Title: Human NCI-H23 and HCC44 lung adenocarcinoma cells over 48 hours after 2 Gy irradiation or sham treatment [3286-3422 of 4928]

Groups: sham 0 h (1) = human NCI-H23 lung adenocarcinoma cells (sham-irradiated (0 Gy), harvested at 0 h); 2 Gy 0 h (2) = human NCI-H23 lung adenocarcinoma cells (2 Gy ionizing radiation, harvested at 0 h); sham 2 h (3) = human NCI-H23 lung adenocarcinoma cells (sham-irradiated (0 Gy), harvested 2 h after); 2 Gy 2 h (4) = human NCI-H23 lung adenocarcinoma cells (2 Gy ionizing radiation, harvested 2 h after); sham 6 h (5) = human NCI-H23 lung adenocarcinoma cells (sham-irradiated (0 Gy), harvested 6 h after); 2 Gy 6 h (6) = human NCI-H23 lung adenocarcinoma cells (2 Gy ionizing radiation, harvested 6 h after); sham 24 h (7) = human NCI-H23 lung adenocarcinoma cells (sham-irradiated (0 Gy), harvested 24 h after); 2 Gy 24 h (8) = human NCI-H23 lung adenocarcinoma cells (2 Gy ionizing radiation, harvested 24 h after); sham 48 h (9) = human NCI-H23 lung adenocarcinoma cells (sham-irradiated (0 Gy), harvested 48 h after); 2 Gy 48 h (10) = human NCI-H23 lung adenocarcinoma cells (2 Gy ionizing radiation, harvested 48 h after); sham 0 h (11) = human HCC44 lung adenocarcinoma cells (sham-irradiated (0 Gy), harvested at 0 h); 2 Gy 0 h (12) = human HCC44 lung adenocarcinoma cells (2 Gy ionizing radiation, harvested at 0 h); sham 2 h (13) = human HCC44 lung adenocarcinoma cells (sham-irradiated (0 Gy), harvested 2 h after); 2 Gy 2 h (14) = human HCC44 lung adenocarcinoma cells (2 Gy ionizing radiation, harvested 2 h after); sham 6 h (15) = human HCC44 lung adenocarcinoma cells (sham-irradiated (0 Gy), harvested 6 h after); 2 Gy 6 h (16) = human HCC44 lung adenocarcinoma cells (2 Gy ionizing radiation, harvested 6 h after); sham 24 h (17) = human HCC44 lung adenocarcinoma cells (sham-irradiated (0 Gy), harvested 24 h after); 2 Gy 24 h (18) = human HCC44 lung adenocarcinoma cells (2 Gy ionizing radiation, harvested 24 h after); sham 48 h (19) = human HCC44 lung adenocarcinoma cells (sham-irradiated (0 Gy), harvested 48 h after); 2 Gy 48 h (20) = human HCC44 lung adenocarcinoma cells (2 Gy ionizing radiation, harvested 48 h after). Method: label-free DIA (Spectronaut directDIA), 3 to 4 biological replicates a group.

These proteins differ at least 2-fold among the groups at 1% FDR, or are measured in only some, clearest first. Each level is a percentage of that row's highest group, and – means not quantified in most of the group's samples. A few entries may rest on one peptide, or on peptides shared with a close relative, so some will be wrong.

Gene name	Protein id	Protein	sham 0 h (1)	2 Gy 0 h (2)	sham 2 h (3)	2 Gy 2 h (4)	sham 6 h (5)	2 Gy 6 h (6)	sham 24 h (7)	2 Gy 24 h (8)	sham 48 h (9)	2 Gy 48 h (10)	sham 0 h (11)	2 Gy 0 h (12)	sham 2 h (13)	2 Gy 2 h (14)	sham 6 h (15)	2 Gy 6 h (16)	sham 24 h (17)	2 Gy 24 h (18)	sham 48 h (19)	2 Gy 48 h (20)
TRNAU1AP	Q9NX07	tRNA selenocysteine 1-associated protein 1	64	62	77	88	75	89	71	100	62	85	25	–	40	43	34	33	43	22	22	16
ZNF566	Q969W8	Zinc finger protein 566	41	28	20	38	19	23	–	–	–	21	79	57	54	44	83	100	74	77	82	77
AMY1B/AMY1C/AMY1A/…	P0DTE7	Alpha-amylase 1B	46	44	27	41	51	54	41	25	31	33	100	88	91	66	95	83	51	79	43	42
DNAJB5	O75953	DnaJ homolog subfamily B member 5	49	49	65	96	51	49	65	70	82	100	–	–	29	26	–	–	35	37	21	31
SLC31A1	O15431	High affinity copper uptake protein 1	61	79	55	63	68	49	50	55	53	39	99	98	94	87	80	93	95	92	79	100
SEC61G	P60059	Protein transport protein Sec61 subunit gamma	62	48	52	23	46	38	27	25	25	33	100	77	66	71	72	79	64	60	78	57
PHPT1	Q9NRX4	14 kDa phosphohistidine phosphatase	49	59	84	69	54	74	84	89	97	100	31	21	30	33	31	33	67	35	57	33
USP37	Q86T82	Ubiquitin carboxyl-terminal hydrolase 37	80	76	100	85	99	76	87	68	56	53	31	42	53	47	35	47	39	50	40	40
SERINC3	Q13530	Serine incorporator 3	69	100	75	57	67	76	87	73	83	86	44	39	42	46	45	46	48	52	63	53
USP39	Q53GS9	Ubiquitin carboxyl-terminal hydrolase 39	100	65	90	86	83	76	81	75	79	78	48	49	56	56	53	57	46	52	43	45
PHB1	P35232	Prohibitin 1	100	99	81	80	92	80	71	72	67	69	60	60	47	58	52	52	45	50	54	59
PTTG1IP	P53801	Pituitary tumor-transforming gene 1 protein-interacting protein	58	68	64	50	54	51	46	39	31	39	69	81	57	63	82	73	75	69	100	84
FPGS	Q05932	Folylpolyglutamate synthase, mitochondrial	61	58	44	62	57	52	50	50	46	42	79	100	90	85	99	99	74	71	64	70
PTGR3	Q8N4Q0	Prostaglandin reductase 3	62	52	41	53	54	45	43	46	55	49	82	79	72	69	67	76	66	80	82	100
ATXN7L3B	Q96GX2	Ataxin-7-like protein 3B	81	52	95	97	68	100	89	84	73	87	40	40	38	38	45	43	65	47	43	26
TRIM24	O15164	Transcription intermediary factor 1-alpha	68	60	68	67	59	61	65	59	52	45	90	81	92	87	100	96	75	83	63	60
METAP2	P50579	Methionine aminopeptidase 2	82	82	90	93	96	90	87	88	98	99	64	67	100	81	74	82	67	54	40	40
ERF	P50548	ETS domain-containing transcription factor ERF	67	64	83	90	72	91	84	100	100	99	35	32	54	56	47	56	78	59	67	64
MRPL45	Q9BRJ2	Large ribosomal subunit protein mL45	68	63	47	57	66	53	53	52	53	41	100	87	86	76	81	82	76	96	75	95
PURA	Q00577	Transcriptional activator protein Pur-alpha	53	44	56	48	52	46	48	45	44	57	90	91	97	100	96	97	84	86	79	77
ZC3H14	Q6PJT7	Zinc finger CCCH domain-containing protein 14	100	52	54	47	51	39	54	35	27	27	83	91	62	76	96	69	76	99	85	86
PSMC6	P62333	26S proteasome regulatory subunit 10B	58	59	74	81	64	85	83	98	100	98	45	40	57	51	52	52	65	40	49	37
TCEAL4	Q96EI5	Transcription elongation factor A protein-like 4	42	47	78	44	52	77	79	82	94	100	32	32	30	29	35	28	62	38	46	38
ASB7	Q9H672	Ankyrin repeat and SOCS box protein 7	23	32	17	46	–	15	15	–	–	–	100	37	49	74	73	65	38	47	36	36
ATG4A	Q8WYN0	Cysteine protease ATG4A	60	46	51	59	63	66	59	87	84	100	–	–	29	24	38	–	46	23	43	20
PROS1	A0A0S2Z4L3	Protein S	46	47	30	39	37	47	56	55	100	84	58	51	60	55	47	45	28	36	38	51
ANGEL1	Q9UNK9	Protein angel homolog 1	96	83	68	75	63	87	89	85	100	91	39	31	36	41	35	37	31	37	32	38
STRAP	Q9Y3F4	Serine-threonine kinase receptor-associated protein	72	72	100	84	81	89	89	87	81	88	52	57	69	62	65	64	59	60	49	46
BLTP3A	Q6BDS2	Bridge-like lipid transfer protein family member 3A	62	73	74	71	76	71	85	84	89	100	47	50	61	63	36	51	69	51	66	72
RPS9	P46781	Small ribosomal subunit protein uS4	48	46	54	64	60	51	49	52	50	50	88	100	91	81	77	84	62	67	57	68
BRAT1	Q6PJG6	Integrator complex assembly factor BRAT1	72	60	92	100	66	99	90	99	70	80	36	37	46	44	44	48	66	42	45	41
DDX23	Q9BUQ8	Probable ATP-dependent RNA helicase DDX23	100	56	78	79	78	71	79	72	71	65	38	42	41	45	44	46	41	52	39	41
CDH11	P55287	Cadherin-11	82	98	80	75	94	88	94	91	100	87	54	50	40	48	48	48	50	63	74	72
LRRC20	Q8TCA0	Leucine-rich repeat-containing protein 20	22	40	44	37	33	64	48	51	50	69	61	48	54	35	56	45	88	55	100	81
ZNF581	Q9P0T4	Zinc finger protein 581	31	25	18	35	24	17	26	18	16	–	63	100	32	39	64	34	32	58	37	30
DNAJC5	Q9H3Z4	DnaJ homolog subfamily C member 5	40	61	45	39	47	41	39	37	38	47	63	63	61	64	65	74	72	78	100	76
RIC1	Q4ADV7	Guanine nucleotide exchange factor subunit RIC1	42	49	38	55	56	50	45	44	50	57	100	77	92	88	51	64	85	83	63	97
MORF4L2	Q15014	Mortality factor 4-like protein 2	63	48	71	54	46	46	51	50	44	48	78	80	100	95	85	92	75	78	68	63
PLCD1	P51178	1-phosphatidylinositol 4,5-bisphosphate phosphodiesterase delta-1	35	44	32	35	45	37	59	52	100	76	–	–	–	–	–	–	–	–	–	–
SIPA1L2	Q9P2F8	Signal-induced proliferation-associated 1-like protein 2	–	–	23	–	–	–	24	25	28	21	100	–	69	80	58	53	44	92	39	54
KAT8	Q9H7Z6	Histone acetyltransferase KAT8	82	72	64	52	57	59	70	73	100	85	60	51	34	51	52	45	59	52	53	54
MRPL4	Q9BYD3	Large ribosomal subunit protein uL4m	71	64	55	64	68	60	58	54	50	45	100	91	87	88	81	85	79	91	87	98
MTMR12	Q9C0I1	Myotubularin-related protein 12	88	98	86	91	98	100	96	98	90	98	65	63	67	67	65	66	67	54	49	62
ABHD11	Q8NFV4	sn-1-specific diacylglycerol lipase ABHD11	100	98	66	77	90	75	70	76	91	78	50	50	48	62	45	49	48	55	52	62
INTS11	Q5TA45	Integrator complex subunit 11	100	86	92	89	80	83	87	85	53	61	79	69	73	77	71	71	65	63	46	49
WDR36	Q8NI36	WD repeat-containing protein 36	100	31	30	29	32	31	45	37	34	30	26	32	19	21	28	23	17	27	18	20
CARD10	Q9BWT7	Caspase recruitment domain-containing protein 10	–	26	28	34	37	–	–	27	19	25	40	–	92	79	100	96	84	49	59	52
PCM1	H0YBA1	Pericentriolar material 1	52	54	86	73	70	81	88	93	91	100	48	46	81	73	74	68	65	73	69	72
SETD1B	Q9UPS6	Histone-lysine N-methyltransferase SETD1B	88	78	84	86	84	84	100	96	99	89	46	31	60	50	59	60	57	51	43	44
UVRAG	Q9P2Y5	UV radiation resistance-associated gene protein	60	62	68	72	74	71	70	87	100	88	45	48	55	50	51	56	48	47	49	56
TMX1	Q9H3N1	Thioredoxin-related transmembrane protein 1	50	64	50	51	51	52	47	40	48	54	85	87	71	81	83	76	79	76	100	87
EYA3	Q99504	Protein phosphatase EYA3	38	35	43	46	43	49	50	50	54	51	62	56	73	80	73	76	93	82	100	99
CRNKL1	Q9BZJ0	Crooked neck-like protein 1	100	70	71	65	76	71	72	69	58	53	54	55	48	50	53	44	47	60	34	41
AHDC1	Q5TGY3	Transcription factor Gibbin	87	75	80	73	100	78	82	81	70	63	54	43	44	42	46	44	50	47	52	56
TBL1X	O60907	F-box-like/WD repeat-containing protein TBL1X	29	28	30	72	38	32	22	28	31	21	76	92	78	78	66	90	93	85	100	99
UBIAD1	Q9Y5Z9	UbiA prenyltransferase domain-containing protein 1	78	81	48	64	74	62	48	54	45	46	100	98	91	72	92	94	73	78	72	78
PHRF1	Q9P1Y6	PHD and RING finger domain-containing protein 1	100	71	70	61	74	73	95	82	80	63	58	44	32	46	47	41	41	54	39	42
GPX3	P22352	Glutathione peroxidase 3	26	–	56	61	56	44	28	29	34	–	83	99	60	69	100	65	65	85	36	25
RPAP3	Q9H6T3	RNA polymerase II-associated protein 3	68	67	92	79	68	82	87	92	99	100	49	45	57	51	57	59	61	52	59	50
SDSL	Q96GA7	Serine dehydratase-like	49	50	82	70	74	85	72	100	88	96	21	47	27	54	19	54	39	26	31	29
TSEN2	Q8NCE0	tRNA-splicing endonuclease subunit Sen2	48	42	67	72	59	69	69	81	75	100	31	38	42	43	36	40	48	30	40	27
PASK	Q96RG2	PAS domain-containing serine/threonine-protein kinase	66	66	94	97	73	73	83	100	81	100	38	–	38	48	23	43	49	–	48	24
RTN4IP1	Q8WWV3	NAD(P)H oxidoreductase RTN4IP1, mitochondrial	62	62	43	54	59	50	44	46	59	47	80	83	72	72	73	74	74	82	84	100
ARHGAP26	Q9UNA1	Rho GTPase-activating protein 26	39	19	12	38	26	26	28	23	–	35	100	94	100	90	84	80	82	85	79	69
SKA1	Q96BD8	SKA complex subunit 1	72	81	75	80	80	100	77	92	79	96	58	53	55	63	42	55	56	33	48	29
TRIP6	Q15654	Thyroid receptor-interacting protein 6	–	–	34	41	–	–	–	21	11	–	77	79	89	67	84	88	99	100	83	84
PRCC	Q92733	Proline-rich protein PRCC	92	81	100	61	63	74	79	59	49	57	42	60	35	57	54	49	42	43	56	38
IKBKG	Q9Y6K9	NF-kappa-B essential modulator	54	56	78	61	50	85	91	98	83	100	23	30	48	46	48	40	69	37	58	32
NDUFA3	O95167	NADH dehydrogenase [ubiquinone] 1 alpha subcomplex subunit 3	44	50	39	32	44	36	35	33	30	32	63	45	60	63	55	65	80	100	69	85
COMMD6	Q7Z4G1	COMM domain-containing protein 6	63	74	90	65	67	81	100	82	78	95	36	33	42	40	43	43	46	40	48	49
CFAP298	P57076	Cilia- and flagella-associated protein 298	87	74	85	82	82	88	79	88	98	100	58	53	53	50	54	48	54	51	51	57
KIZ	A0A087WTH3	Centrosomal protein kizuna	97	71	97	–	99	97	100	74	91	88	–	–	–	–	–	35	47	45	–	37
RPLP0	P05388	Large ribosomal subunit protein uL10	58	56	65	68	64	57	56	58	50	55	89	93	91	86	91	100	76	75	76	75
ADGRL2	O95490	Adhesion G protein-coupled receptor L2	79	87	67	71	90	84	85	89	100	82	55	61	39	49	51	50	52	53	64	63
IRAG2	Q12912	Inositol 1,4,5-triphosphate receptor associated 2	36	31	20	67	29	22	32	24	27	–	37	76	75	90	85	91	72	86	100	85
TOR1AIP1	Q5JTV8	Torsin-1A-interacting protein 1	74	68	72	59	61	59	62	49	44	47	99	98	81	84	100	86	79	82	89	84
HEATR6	Q6AI08	HEAT repeat-containing protein 6	60	58	66	67	56	73	75	91	94	100	35	37	50	35	45	43	50	34	40	47
ANKLE2	Q86XL3	Ankyrin repeat and LEM domain-containing protein 2	74	71	60	67	73	63	50	57	58	56	100	98	90	89	84	96	61	70	60	66
CUEDC2	Q9H467	CUE domain-containing protein 2	60	62	88	51	60	82	83	83	100	97	36	48	35	43	48	39	58	40	78	50
B4GALT7	Q9UBV7	Beta-1,4-galactosyltransferase 7	69	64	46	61	64	44	51	49	44	47	93	98	84	92	87	91	74	87	77	100
OSBP	P22059	Oxysterol-binding protein 1	58	57	69	75	74	86	85	89	100	97	43	45	73	71	71	69	91	78	91	86
KIF22	Q14807	Kinesin-like protein KIF22	100	74	66	60	78	77	83	69	54	44	67	54	50	55	60	77	37	58	35	39
RNF181	Q9P0P0	E3 ubiquitin-protein ligase RNF181	65	65	100	86	70	98	79	86	64	82	45	42	40	54	44	37	55	29	42	32
VIPAS39	Q9H9C1	Spermatogenesis-defective protein 39 homolog	68	74	67	76	77	74	78	93	100	83	56	51	73	59	48	59	58	53	45	58
MESD	Q14696	LRP chaperone MESD	47	57	53	50	54	44	39	40	37	42	74	68	67	77	75	79	88	84	100	83
SYNM	O15061	Synemin	25	28	58	45	39	41	41	36	43	48	40	38	100	70	61	66	40	55	47	42
TMEM106B	Q9NUM4	Transmembrane protein 106B	50	64	50	45	48	48	47	46	49	50	65	62	57	61	58	68	79	72	100	85
NMRAL1	Q9HBL8	NmrA-like family domain-containing protein 1	32	26	30	41	26	31	39	52	58	56	54	37	72	47	62	65	100	48	71	52
SPDL1	Q96EA4	Protein Spindly	57	62	70	77	67	69	64	75	43	65	86	84	98	91	98	100	78	63	55	48
LRRC41	Q15345	Leucine-rich repeat-containing protein 41	36	43	42	58	50	46	60	61	86	76	81	64	91	80	95	100	81	86	100	82
LLGL2	Q6P1M3	LLGL scribble cell polarity complex component 2	80	80	70	87	82	68	82	90	92	100	–	83	–	65	43	–	37	35	39	28
CSTF1	Q05048	Cleavage stimulation factor subunit 1	90	46	45	42	40	46	56	40	36	26	95	100	81	83	93	86	73	89	70	71
KAZN	Q674X7	Kazrin	81	100	97	66	89	80	82	73	70	68	29	53	45	61	47	36	43	30	60	48
SLC25A37	Q9NYZ2	Mitoferrin-1	100	87	76	87	92	71	64	73	52	58	63	61	52	56	52	54	46	39	33	39
CHD1	O14646	Chromodomain-helicase-DNA-binding protein 1	66	62	94	95	99	84	100	90	92	92	60	48	90	73	69	65	50	57	27	30
PSMC4	P43686	26S proteasome regulatory subunit 6B	60	59	78	83	68	87	85	99	95	100	44	42	58	55	53	53	66	41	51	36
EIF1	P41567	Eukaryotic translation initiation factor 1	58	69	90	69	62	74	57	49	33	38	84	70	87	100	92	91	82	80	83	60
DCAF13	Q9NV06	DDB1- and CUL4-associated factor 13	100	34	38	34	38	37	48	40	33	30	26	35	25	25	29	22	22	31	17	23
MRPS18B	Q9Y676	Small ribosomal subunit protein mS40	80	80	57	70	76	61	63	59	54	45	97	98	85	85	79	87	78	90	85	100
IFRD1	O00458	Interferon-related developmental regulator 1	55	57	61	77	69	69	66	72	40	53	91	86	100	90	79	91	51	52	35	48
PDS5B	Q9NTI5	Sister chromatid cohesion protein PDS5 homolog B	72	49	49	48	47	44	48	47	42	37	100	84	79	76	88	81	65	80	57	70
AGO2	Q9UKV8	Protein argonaute-2	89	88	90	100	96	92	92	85	88	91	71	78	82	84	74	74	57	59	51	50
PHAF1	Q9BSU1	Phagosome assembly factor 1	64	59	47	56	51	57	60	70	100	85	40	31	26	28	40	39	38	41	46	47
IGFBP6	P24592	Insulin-like growth factor-binding protein 6	–	–	–	–	–	–	–	–	–	–	28	15	32	40	40	60	79	100	98	92
RBM42	Q9BTD8	RNA-binding protein 42	74	58	65	65	67	56	54	49	47	48	96	93	93	100	99	94	87	89	92	80
TLN2	Q9Y4G6	Talin-2	66	66	71	68	71	76	80	80	92	100	49	56	51	54	55	51	61	60	68	61
TIMM8B	G3XAN8	Mitochondrial import inner membrane translocase subunit	62	62	66	54	59	63	55	50	43	42	83	92	72	87	86	75	87	66	100	78
A0A494C100	A0A494C100	DNA helicase	46	50	43	54	47	44	47	52	44	38	89	84	100	81	74	98	67	79	54	70
SNX7	Q9UNH6	Sorting nexin-7	83	71	74	79	71	72	78	100	83	100	44	–	62	53	–	–	36	31	28	25
MCM6	Q14566	DNA replication licensing factor MCM6	77	73	100	93	87	99	100	99	95	98	46	52	62	59	64	50	77	66	88	84
CISD3	P0C7P0	CDGSH iron-sulfur domain-containing protein 3, mitochondrial	100	92	65	78	82	69	80	81	72	68	43	47	40	50	44	47	54	66	72	70
HDAC8	Q9BY41	Histone deacetylase 8	50	32	59	62	57	70	73	75	100	87	–	–	–	20	–	38	–	–	–	–
DHRS13	Q6UX07	Dehydrogenase/reductase SDR family member 13	53	56	37	43	53	40	42	47	51	46	85	76	73	72	66	69	67	69	85	100
PPIA	P62937	Peptidyl-prolyl cis-trans isomerase A	60	59	84	71	69	77	74	84	95	100	38	42	36	42	42	41	50	38	71	54
RAVER1	A0A087WZ13	Ribonucleoprotein, PTB binding 1	78	67	64	64	64	61	63	58	53	50	100	95	86	88	88	94	81	87	85	89
SNX1	Q13596	Sorting nexin-1	63	71	78	70	68	82	86	81	81	100	39	36	52	49	47	43	69	45	59	47
ATAT1	Q5SQI0	Alpha-tubulin N-acetyltransferase 1	37	44	37	50	48	38	50	66	100	93	54	32	83	60	62	61	64	61	63	68
AKR1B10	O60218	Aldo-keto reductase family 1 member B10	–	–	–	–	–	–	–	–	–	–	35	38	39	32	34	38	92	46	100	83
TOR2A	Q5JU69	Torsin-2A	36	27	24	32	21	29	35	56	41	42	97	71	67	56	92	100	60	68	76	55
CSF1	P09603	Macrophage colony-stimulating factor 1	–	–	–	–	–	–	–	–	–	–	21	25	23	22	32	28	47	41	100	73
CTPS2	Q9NRF8	CTP synthase 2	40	35	34	42	35	32	53	52	49	64	57	66	75	69	69	82	99	85	100	100
LMNA	P02545	Prelamin-A/C	100	62	67	43	48	49	65	44	29	29	58	60	36	43	54	42	35	48	36	33
POM121C	A8CG34	Nuclear envelope pore membrane protein POM 121C	99	59	60	64	53	49	59	40	38	28	100	82	72	70	97	85	61	81	48	50
VRK2	Q86Y07	Serine/threonine-protein kinase VRK2	80	75	67	83	85	64	62	59	53	48	100	95	88	80	82	92	56	65	43	52
NUP85	Q9BW27	Nuclear pore complex protein Nup85	100	74	72	71	67	69	73	77	65	71	62	61	48	52	62	49	46	57	40	40
SEZ6L	Q9BYH1	Seizure 6-like protein	43	43	41	41	37	45	40	20	28	26	–	94	86	–	–	35	17	100	14	–
KLC2	Q9H0B6	Kinesin light chain 2	76	77	94	80	80	83	86	81	94	100	49	46	56	60	60	60	58	48	58	48
ARK2N	Q96B23	Protein ARK2N	44	59	91	59	58	78	75	78	90	100	28	30	38	28	34	37	48	29	28	20
MSANTD2	Q6P1R3	Myb/SANT-like DNA-binding domain-containing protein 2	74	83	94	67	77	92	100	87	89	95	52	44	55	65	55	64	62	52	67	61
PSMD1	Q99460	26S proteasome non-ATPase regulatory subunit 1	54	53	80	71	58	74	80	92	91	100	38	38	50	48	48	49	65	43	48	35
EIF2AK2	P19525	Interferon-induced, double-stranded RNA-activated protein kinase	48	45	54	58	54	53	58	60	64	69	89	93	100	82	81	89	76	87	67	79
MAP3K7	O43318	Mitogen-activated protein kinase kinase kinase 7	67	74	76	86	78	88	91	96	100	84	47	42	67	49	51	56	62	48	56	52
ITGAV	P06756	Integrin alpha-V	45	55	44	41	45	41	48	45	56	48	74	75	59	66	73	68	73	75	100	88
SGO1	Q5FBB7	Shugoshin 1	54	60	70	81	100	79	76	98	59	59	39	27	48	52	43	69	29	58	31	39
EEF2K	O00418	Eukaryotic elongation factor 2 kinase	53	43	58	68	50	69	79	92	95	100	37	–	36	35	48	37	54	30	59	50
RLIM	Q9NVW2	E3 ubiquitin-protein ligase RLIM	100	68	87	88	77	74	66	70	39	48	78	77	86	89	87	91	65	66	51	53
SESN2	P58004	Sestrin-2	65	44	44	68	50	65	72	62	79	100	20	–	18	15	46	33	51	–	26	28